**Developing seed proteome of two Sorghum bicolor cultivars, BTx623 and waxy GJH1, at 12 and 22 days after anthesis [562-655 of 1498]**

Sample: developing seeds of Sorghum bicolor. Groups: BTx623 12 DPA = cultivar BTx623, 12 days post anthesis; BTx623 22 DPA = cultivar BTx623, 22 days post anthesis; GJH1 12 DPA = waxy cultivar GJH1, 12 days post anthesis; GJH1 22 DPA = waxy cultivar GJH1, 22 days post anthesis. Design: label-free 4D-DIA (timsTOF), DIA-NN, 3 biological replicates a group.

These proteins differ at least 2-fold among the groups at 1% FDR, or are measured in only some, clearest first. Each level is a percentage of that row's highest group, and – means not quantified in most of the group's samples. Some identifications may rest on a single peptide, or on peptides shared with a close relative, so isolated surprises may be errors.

SORBI_3004G321800, Uncharacterized protein [C5XTQ3] | BTx623 12 DPA = 32, BTx623 22 DPA = 31, GJH1 12 DPA = 60, GJH1 22 DPA = 100
SORBI_3006G274300, Late embryogenesis abundant protein LEA-2 subgroup domain-containing protein [A0A1Z5RGP3] | BTx623 12 DPA = 34, BTx623 22 DPA = 56, GJH1 12 DPA = 35, GJH1 22 DPA = 100
SORBI_3002G416000, Pectinesterase [C5X5J6] | BTx623 12 DPA = 100, BTx623 22 DPA = 18, GJH1 12 DPA = 54, GJH1 22 DPA = –
SORBI_3004G108100, EF-hand domain-containing protein [A0A194YNZ3] | BTx623 12 DPA = 20, BTx623 22 DPA = 100, GJH1 12 DPA = –, GJH1 22 DPA = 68
SORBI_3002G393600, GDSL esterase/lipase [A0A1W0W7H7] | BTx623 12 DPA = 85, BTx623 22 DPA = 100, GJH1 12 DPA = 30, GJH1 22 DPA = 73
SORBI_3004G092900, Aminopeptidase [C5XY28] | BTx623 12 DPA = 38, BTx623 22 DPA = 55, GJH1 12 DPA = 66, GJH1 22 DPA = 100
SORBI_3009G021400, Dirigent protein [C5YYZ4] | BTx623 12 DPA = 68, BTx623 22 DPA = 100, GJH1 12 DPA = 36, GJH1 22 DPA = 71
SORBI_3003G393800, 30S ribosomal protein S31, chloroplastic [C5XFH5] | BTx623 12 DPA = 100, BTx623 22 DPA = 29, GJH1 12 DPA = 46, GJH1 22 DPA = 27
SORBI_3010G054800, Hydrophobic seed protein domain-containing protein [C5Z4Z5] | BTx623 12 DPA = 93, BTx623 22 DPA = 100, GJH1 12 DPA = 29, GJH1 22 DPA = 31
SORBI_3007G161500, Proton gradient regulation 5 [C5YMP9] | BTx623 12 DPA = 100, BTx623 22 DPA = 17, GJH1 12 DPA = 92, GJH1 22 DPA = –
SORBI_3010G106100, Endoglucanase [C5Z808] | BTx623 12 DPA = 47, BTx623 22 DPA = 25, GJH1 12 DPA = 100, GJH1 22 DPA = 61
SORBI_3002G356800, Uncharacterized protein [C5XD22] | BTx623 12 DPA = 45, BTx623 22 DPA = 100, GJH1 12 DPA = 35, GJH1 22 DPA = 92
SORBI_3003G126800, Cysteine proteinase inhibitor [C5XGM0] | BTx623 12 DPA = 40, BTx623 22 DPA = 82, GJH1 12 DPA = 52, GJH1 22 DPA = 100
atpF, ATP synthase subunit b, chloroplastic [A1E9S0] | BTx623 12 DPA = 100, BTx623 22 DPA = 44, GJH1 12 DPA = 75, GJH1 22 DPA = 31
SORBI_3002G353300, Geranylgeranyl diphosphate synthase [C5XCF6] | BTx623 12 DPA = 31, BTx623 22 DPA = 29, GJH1 12 DPA = 100, GJH1 22 DPA = 100
SORBI_3001G301500, Uncharacterized protein [C5WSF9] | BTx623 12 DPA = 100, BTx623 22 DPA = 91, GJH1 12 DPA = 46, GJH1 22 DPA = 23
SORBI_3001G142000, Deoxyuridine 5'-triphosphate nucleotidohydrolase [C5WQ96] | BTx623 12 DPA = 100, BTx623 22 DPA = 48, GJH1 12 DPA = 85, GJH1 22 DPA = 35
SORBI_3002G078800, Bifunctional inhibitor/plant lipid transfer protein/seed storage helical domain-containing protein [C5XDD3] | BTx623 12 DPA = 31, BTx623 22 DPA = 39, GJH1 12 DPA = 56, GJH1 22 DPA = 100
SORBI_3006G013800, CBS domain-containing protein [C5YC43] | BTx623 12 DPA = 32, BTx623 22 DPA = 55, GJH1 12 DPA = 77, GJH1 22 DPA = 100
SORBI_3007G225400, Uncharacterized protein [A0A1Z5RBA4] | BTx623 12 DPA = 34, BTx623 22 DPA = 49, GJH1 12 DPA = 81, GJH1 22 DPA = 100
SORBI_3001G505100, Tonoplast intrinsic protein [C5WXY9] | BTx623 12 DPA = 32, BTx623 22 DPA = 61, GJH1 12 DPA = 41, GJH1 22 DPA = 100
SORBI_3003G127100, Peroxidase [A0A1W0VX32] | BTx623 12 DPA = 100, BTx623 22 DPA = 32, GJH1 12 DPA = 67, GJH1 22 DPA = 54
SORBI_3009G043000, Thioredoxin domain-containing protein [A0A1B6P6N7] | BTx623 12 DPA = 100, BTx623 22 DPA = 12, GJH1 12 DPA = 79, GJH1 22 DPA = –
SORBI_3001G173500, DSBA-like thioredoxin domain-containing protein [C5WT92] | BTx623 12 DPA = 38, BTx623 22 DPA = 98, GJH1 12 DPA = 72, GJH1 22 DPA = 100
SORBI_3008G052200, Beta-galactosidase [C5YSN7] | BTx623 12 DPA = 53, BTx623 22 DPA = 100, GJH1 12 DPA = 35, GJH1 22 DPA = 80
SORBI_3009G057300, Uncharacterized protein [A0A1B6P6Y2] | BTx623 12 DPA = 38, BTx623 22 DPA = 38, GJH1 12 DPA = 54, GJH1 22 DPA = 100
SORBI_3009G060300, Alliinase C-terminal domain-containing protein [A0A1B6P6W1] | BTx623 12 DPA = 100, BTx623 22 DPA = 33, GJH1 12 DPA = 52, GJH1 22 DPA = 27
SORBI_3008G168400, Uncharacterized protein [A0A1B6PED4] | BTx623 12 DPA = 75, BTx623 22 DPA = 100, GJH1 12 DPA = 86, GJH1 22 DPA = 33
SORBI_3002G189700, Nucleobase-ascorbate transporter 6 [A0A1B6QC96] | BTx623 12 DPA = 49, BTx623 22 DPA = 100, GJH1 12 DPA = 26, GJH1 22 DPA = 63
SORBI_3001G089000, Beta-glucosidase [A0A1B6QHZ6] | BTx623 12 DPA = 100, BTx623 22 DPA = 33, GJH1 12 DPA = 40, GJH1 22 DPA = 74
SORBI_3010G227400, alpha-glucosidase [A0A1W0VUE2] | BTx623 12 DPA = 48, BTx623 22 DPA = 100, GJH1 12 DPA = 39, GJH1 22 DPA = 80
SORBI_3004G304800, Cytochrome b5 heme-binding domain-containing protein [C5XSR1] | BTx623 12 DPA = 21, BTx623 22 DPA = 43, GJH1 12 DPA = 100, GJH1 22 DPA = 93
SORBI_3005G213300, Retrovirus-related Pol polyprotein from transposon TNT 1-94-like beta-barrel domain-containing protein [A0A1B6PTV7] | BTx623 12 DPA = 100, BTx623 22 DPA = 80, GJH1 12 DPA = 64, GJH1 22 DPA = 29
SORBI_3008G021900, Apyrase [A0A1Z5R526] | BTx623 12 DPA = 100, BTx623 22 DPA = 37, GJH1 12 DPA = 55, GJH1 22 DPA = 33
SORBI_3003G275300, cytidine deaminase [C5XI87] | BTx623 12 DPA = 100, BTx623 22 DPA = 68, GJH1 12 DPA = 29, GJH1 22 DPA = 58
SORBI_3002G299200, Uncharacterized protein [C5X8G4] | BTx623 12 DPA = 100, BTx623 22 DPA = 55, GJH1 12 DPA = 53, GJH1 22 DPA = 34
SORBI_3009G033500, Peroxidase [C5YZJ3] | BTx623 12 DPA = 47, BTx623 22 DPA = 100, GJH1 12 DPA = 15, GJH1 22 DPA = 18
SORBI_3003G241200, MI domain-containing protein [C5XF95] | BTx623 12 DPA = 100, BTx623 22 DPA = 94, GJH1 12 DPA = 24, GJH1 22 DPA = 75
SORBI_3006G144500, aldehyde oxygenase (deformylating) [C5YC01] | BTx623 12 DPA = 100, BTx623 22 DPA = 37, GJH1 12 DPA = 83, GJH1 22 DPA = –
SORBI_3004G001300, glycerate dehydrogenase [A0A194YLZ3] | BTx623 12 DPA = 100, BTx623 22 DPA = 35, GJH1 12 DPA = 55, GJH1 22 DPA = 29
SB20O07.17, Glycosyltransferase [Q6JAG8] | BTx623 12 DPA = 41, BTx623 22 DPA = 100, GJH1 12 DPA = 28, GJH1 22 DPA = 65
SORBI_3001G351500, Peptidase C14 caspase domain-containing protein [C5WXQ6] | BTx623 12 DPA = 12, BTx623 22 DPA = 88, GJH1 12 DPA = –, GJH1 22 DPA = 100
SORBI_3007G178100, RING-type domain-containing protein [C5YH41] | BTx623 12 DPA = 34, BTx623 22 DPA = 100, GJH1 12 DPA = 23, GJH1 22 DPA = 61
SORBI_3002G078700, Bifunctional inhibitor/plant lipid transfer protein/seed storage helical domain-containing protein [C5XDD2] | BTx623 12 DPA = 100, BTx623 22 DPA = 66, GJH1 12 DPA = 34, GJH1 22 DPA = 21
SORBI_3003G233100, Glycosyltransferase [C5XEJ2] | BTx623 12 DPA = 100, BTx623 22 DPA = 54, GJH1 12 DPA = 37, GJH1 22 DPA = 20
12, Obtusifoliol 14-alpha demethylase [Q84YE6] | BTx623 12 DPA = 52, BTx623 22 DPA = 36, GJH1 12 DPA = 100, GJH1 22 DPA = 71
SORBI_3006G069300, Carbonic anhydrase [C5YFV4] | BTx623 12 DPA = 34, BTx623 22 DPA = 76, GJH1 12 DPA = 22, GJH1 22 DPA = 100
SORBI_3006G257200, Kinesin-like calmodulin-binding protein [C5YA06] | BTx623 12 DPA = 24, BTx623 22 DPA = 40, GJH1 12 DPA = 54, GJH1 22 DPA = 100
SORBI_3001G136400, Sulfotransferase [C5WPM3] | BTx623 12 DPA = 27, BTx623 22 DPA = 42, GJH1 12 DPA = 86, GJH1 22 DPA = 100
SORBI_3002G320700, Protein LHCP TRANSLOCATION DEFECT [C5XA34] | BTx623 12 DPA = 100, BTx623 22 DPA = 25, GJH1 12 DPA = 21, GJH1 22 DPA = –
SORBI_3010G007600, Pectinesterase inhibitor domain-containing protein [A0A194YGN7] | BTx623 12 DPA = 100, BTx623 22 DPA = 66, GJH1 12 DPA = 27, GJH1 22 DPA = 33
SORBI_3001G108200, Uncharacterized protein [C5WM36] | BTx623 12 DPA = 35, BTx623 22 DPA = 43, GJH1 12 DPA = 100, GJH1 22 DPA = 76
SORBI_3005G058500, Knottin scorpion toxin-like domain-containing protein [A0A1B6PQE7] | BTx623 12 DPA = 100, BTx623 22 DPA = 31, GJH1 12 DPA = 24, GJH1 22 DPA = 17
SORBI_3005G086400, Uncharacterized protein [C5Y7T5] | BTx623 12 DPA = –, BTx623 22 DPA = 100, GJH1 12 DPA = 60, GJH1 22 DPA = 23
SORBI_3008G039600, signal-recognition-particle GTPase [C5YS38] | BTx623 12 DPA = 100, BTx623 22 DPA = 25, GJH1 12 DPA = 75, GJH1 22 DPA = –
SORBI_3002G039000, MD-2-related lipid-recognition domain-containing protein [C5X9N2] | BTx623 12 DPA = 33, BTx623 22 DPA = 60, GJH1 12 DPA = 45, GJH1 22 DPA = 100
SORBI_3005G036800, IQ domain-containing protein IQM3 [C5Y4N2] | BTx623 12 DPA = 24, BTx623 22 DPA = 14, GJH1 12 DPA = 100, GJH1 22 DPA = –
SORBI_3010G086200, GRAM domain-containing protein [A0A1W0VS19] | BTx623 12 DPA = 40, BTx623 22 DPA = 63, GJH1 12 DPA = 69, GJH1 22 DPA = 100
SORBI_3009G071900, Bifunctional inhibitor/plant lipid transfer protein/seed storage helical domain-containing protein [A0A1B6P7B3] | BTx623 12 DPA = 21, BTx623 22 DPA = 50, GJH1 12 DPA = 42, GJH1 22 DPA = 100
SORBI_3009G131400, Peptidase A1 domain-containing protein [A0A1Z5R2J2] | BTx623 12 DPA = 44, BTx623 22 DPA = 99, GJH1 12 DPA = 40, GJH1 22 DPA = 100
SORBI_3007G131900, Uncharacterized protein [A0A1Z5RAJ6] | BTx623 12 DPA = 26, BTx623 22 DPA = 80, GJH1 12 DPA = 40, GJH1 22 DPA = 100
SORBI_3001G337400, Phosphatidylinositol-specific phospholipase C X domain-containing protein [C5WWK7] | BTx623 12 DPA = 24, BTx623 22 DPA = –, GJH1 12 DPA = 37, GJH1 22 DPA = 100
SORBI_3002G228500, Alpha/beta hydrolase fold-3 domain-containing protein [C5X2E1] | BTx623 12 DPA = 100, BTx623 22 DPA = 57, GJH1 12 DPA = 56, GJH1 22 DPA = 33
SORBI_3007G003500, Uncharacterized protein [C5YLF1] | BTx623 12 DPA = –, BTx623 22 DPA = 26, GJH1 12 DPA = 39, GJH1 22 DPA = 100
SORBI_3010G106900, Ketose-bisphosphate aldolase class-II family protein [C5Z818] | BTx623 12 DPA = 94, BTx623 22 DPA = 100, GJH1 12 DPA = 44, GJH1 22 DPA = 54
SORBI_3001G046100, Small ribosomal subunit protein uS5 [C5WW47] | BTx623 12 DPA = 100, BTx623 22 DPA = 77, GJH1 12 DPA = 25, GJH1 22 DPA = 27
SORBI_3006G100332, Pterin-binding domain-containing protein [A0A1Z5RD34] | BTx623 12 DPA = 29, BTx623 22 DPA = 86, GJH1 12 DPA = 32, GJH1 22 DPA = 100
SORBI_3004G103700, Large ribosomal subunit protein uL16y [A0A1Z5RLT7] | BTx623 12 DPA = 100, BTx623 22 DPA = 98, GJH1 12 DPA = 65, GJH1 22 DPA = 36
SORBI_3001G361600, Protein groES [C5WYR5] | BTx623 12 DPA = 35, BTx623 22 DPA = 35, GJH1 12 DPA = 91, GJH1 22 DPA = 100
SORBI_3008G115500, t-SNARE coiled-coil homology domain-containing protein [C5YPA6] | BTx623 12 DPA = 32, BTx623 22 DPA = 39, GJH1 12 DPA = 81, GJH1 22 DPA = 100
SORBI_3009G253400, Hyaluronan/mRNA-binding protein domain-containing protein [C5YWY3] | BTx623 12 DPA = 93, BTx623 22 DPA = 100, GJH1 12 DPA = 34, GJH1 22 DPA = 39
SORBI_3007G205000, RanBP2-type domain-containing protein [A0A1B6PIW5] | BTx623 12 DPA = 82, BTx623 22 DPA = 100, GJH1 12 DPA = 26, GJH1 22 DPA = 39
SORBI_3007G158200, Uncharacterized protein [C5YML9] | BTx623 12 DPA = 26, BTx623 22 DPA = 85, GJH1 12 DPA = 43, GJH1 22 DPA = 100
SORBI_3001G049200, 4-coumarate--CoA ligase [A0A1Z5S4F6] | BTx623 12 DPA = 55, BTx623 22 DPA = 44, GJH1 12 DPA = 100, GJH1 22 DPA = 95
SORBI_3005G098700, GH18 domain-containing protein [A0A1Z5RHM3] | BTx623 12 DPA = 55, BTx623 22 DPA = 77, GJH1 12 DPA = 36, GJH1 22 DPA = 100
SORBI_3010G246400, Xyloglucan endotransglucosylase/hydrolase [C5Z8T2] | BTx623 12 DPA = 16, BTx623 22 DPA = 44, GJH1 12 DPA = 82, GJH1 22 DPA = 100
SORBI_3006G068100, Purple acid phosphatase [A0A1B6PKN0] | BTx623 12 DPA = 28, BTx623 22 DPA = 100, GJH1 12 DPA = 24, GJH1 22 DPA = 46
SORBI_3003G352300, Triosephosphate isomerase [A0A1B6Q6Y7] | BTx623 12 DPA = 36, BTx623 22 DPA = 45, GJH1 12 DPA = 100, GJH1 22 DPA = 80
SORBI_3001G081100, Subtilisin-like protease [C5WS35] | BTx623 12 DPA = 100, BTx623 22 DPA = 39, GJH1 12 DPA = 44, GJH1 22 DPA = 40
SORBI_3002G407200, Uncharacterized protein [C5X4U1] | BTx623 12 DPA = 42, BTx623 22 DPA = 99, GJH1 12 DPA = 21, GJH1 22 DPA = 100
SORBI_3003G373100, CRAL-TRIO domain-containing protein [A0A1B6Q7A0] | BTx623 12 DPA = 54, BTx623 22 DPA = 42, GJH1 12 DPA = 100, GJH1 22 DPA = 69
SORBI_3006G081200, Phosphatidylinositol-specific phospholipase C X domain-containing protein [C5YGH7] | BTx623 12 DPA = 48, BTx623 22 DPA = 88, GJH1 12 DPA = 34, GJH1 22 DPA = 100
SORBI_3001G249500, Glutathione S-transferase [A0A1B6QKT4] | BTx623 12 DPA = 36, BTx623 22 DPA = 56, GJH1 12 DPA = –, GJH1 22 DPA = 100
SORBI_3004G303200, Cytochrome b561 domain-containing protein [C5XSP4] | BTx623 12 DPA = 40, BTx623 22 DPA = 22, GJH1 12 DPA = 50, GJH1 22 DPA = 100
SORBI_3004G319800, 20 kDa chaperonin, chloroplastic [C5XTN5] | BTx623 12 DPA = 86, BTx623 22 DPA = 43, GJH1 12 DPA = 100, GJH1 22 DPA = 48
SORBI_3007G194800, Lipase [A0A1Z5RAP4] | BTx623 12 DPA = –, BTx623 22 DPA = 25, GJH1 12 DPA = –, GJH1 22 DPA = 100
SORBI_3010G118900, FAS1 domain-containing protein [C5Z8N0] | BTx623 12 DPA = 56, BTx623 22 DPA = 43, GJH1 12 DPA = 96, GJH1 22 DPA = 100
SORBI_3003G419400, Peptidase A1 domain-containing protein [C5XHP8] | BTx623 12 DPA = 30, BTx623 22 DPA = 92, GJH1 12 DPA = 41, GJH1 22 DPA = 100
SORBI_3008G039900, Glycine cleavage system P protein [C5YS41] | BTx623 12 DPA = 100, BTx623 22 DPA = 45, GJH1 12 DPA = 47, GJH1 22 DPA = 36
SORBI_3001G231600, Ketoreductase domain-containing protein [C5WZI6] | BTx623 12 DPA = 20, BTx623 22 DPA = 27, GJH1 12 DPA = 28, GJH1 22 DPA = 100
SORBI_3001G012000, 4-hydroxyphenylacetaldehyde oxime monooxygenase [C5WSW2] | BTx623 12 DPA = –, BTx623 22 DPA = 28, GJH1 12 DPA = 36, GJH1 22 DPA = 100
SORBI_3003G138200, Non-haem dioxygenase N-terminal domain-containing protein [A0A1W0VX97] | BTx623 12 DPA = 57, BTx623 22 DPA = 100, GJH1 12 DPA = 28, GJH1 22 DPA = 51
SORBI_3002G297300, Cyanobacterial aminoacyl-tRNA synthetase CAAD domain-containing protein [C5X7U1] | BTx623 12 DPA = 100, BTx623 22 DPA = 36, GJH1 12 DPA = 70, GJH1 22 DPA = –
SORBI_3008G030900, Non-specific lipid-transfer protein [C5YRL2] | BTx623 12 DPA = 54, BTx623 22 DPA = 100, GJH1 12 DPA = 28, GJH1 22 DPA = 66